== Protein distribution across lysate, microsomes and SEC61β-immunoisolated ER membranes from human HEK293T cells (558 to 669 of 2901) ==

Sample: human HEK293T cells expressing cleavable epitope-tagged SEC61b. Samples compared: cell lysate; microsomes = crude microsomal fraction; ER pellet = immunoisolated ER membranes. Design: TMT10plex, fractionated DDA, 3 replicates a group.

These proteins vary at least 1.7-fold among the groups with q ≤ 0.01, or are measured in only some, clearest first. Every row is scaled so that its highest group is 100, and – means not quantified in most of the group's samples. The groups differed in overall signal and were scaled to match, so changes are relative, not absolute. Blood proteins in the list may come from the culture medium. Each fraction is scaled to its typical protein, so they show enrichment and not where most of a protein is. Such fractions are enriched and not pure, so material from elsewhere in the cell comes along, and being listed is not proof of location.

gene_name	cell lysate	microsomes	ER pellet
ZSCAN22	11	35	100
RNF185	12	23	100
SNX15	16	38	100
NID2	18	22	100
LRP11	16	45	100
EI24	15	21	100
HNRNPAB	27	100	14
CHPF2	11	21	100
SLC27A3	12	20	100
QDPR	19	18	100
TMEM9	12	42	100
USP20	15	29	100
LGMN	12	24	100
RPL27A	16	100	16
RPL30	15	100	23
PTBP2	100	76	12
PIGG	14	31	100
MICAL2	11	22	100
BCLAF3	15	46	100
ETFA	69	18	100
ERGIC3	14	36	100
MBTPS1	13	26	100
TMEM214	13	24	100
EXT2	13	27	100
APLP2	16	31	100
LRP1B	18	50	100
NEURL4	15	53	100
LRRFIP2	14	30	100
VMA12	14	19	100
TGFBR3	15	29	100
ALG9	13	19	100
RPL7	16	100	24
ZC3H11A	59	100	16
ITPR3	14	100	38
FSTL1	14	33	100
VRK2	13	22	100
HSPD1	100	16	49
ARHGEF28	16	29	100
RPL13A	15	100	26
CELSR1	15	29	100
RPL11	16	100	18
TMEM205	15	18	100
RAB9A	16	39	100
RPS7	31	100	13
ATP6V0D2	19	40	100
PXDN	15	22	100
LTN1	20	18	100
RPL10A	14	100	23
GGCX	14	23	100
ACAA1	18	47	100
FHL3	100	49	11
UBAC2	17	56	100
LRIG1	20	33	100
LRP12	19	37	100
RPS26	16	100	30
GLUD1	100	18	14
TTC17	16	27	100
RPL32	16	100	27
M6PR	19	100	51
APP	17	35	100
PCM1	19	100	33
ADAM9	18	48	100
LRIG2	15	23	100
NUP210	15	22	100
CHAF1A	100	39	18
GATD3B	100	20	36
PXMP4	14	48	100
HYPK	100	60	18
LRRC8E	17	36	100
ACBD5	14	30	100
IMPDH1	24	100	21
NEMP1	8	13	100
RAB1A	15	37	100
FIG4	16	100	28
RPL4	15	100	26
RPS8	18	100	16
HLA-DQB1	16	25	100
HP1BP3	18	100	25
MGME1	100	20	49
RPL35	15	100	23
RPL6	11	100	19
MTERF4	100	18	26
RPL18	18	100	27
TPM4	85	100	14
TSEN54	25	23	100
CCDC9	20	100	43
EMILIN2	13	35	100
IARS2	100	20	67
LEMD3	11	24	100
SMIM7	13	44	100
UBE2J2	12	28	100
NXPH4	16	38	100
METTL14	100	41	19
MKRN1	20	100	31
FAT1	18	35	100
ALDH1B1	100	22	28
EP300	100	54	20
RPL7A	17	100	26
CCDC136	18	27	100
ATP6V1F	14	24	100
RPS2	19	100	17
PEX16	18	38	100
ITPR1	17	100	73
ADPGK	17	27	100
PABPN1	19	100	19
SLC41A3	18	33	100
AP1AR	22	100	45
ATXN2	33	100	19
COLGALT1	13	27	100
TMED3	18	35	100
SUN2	14	21	100
GBA1	18	30	100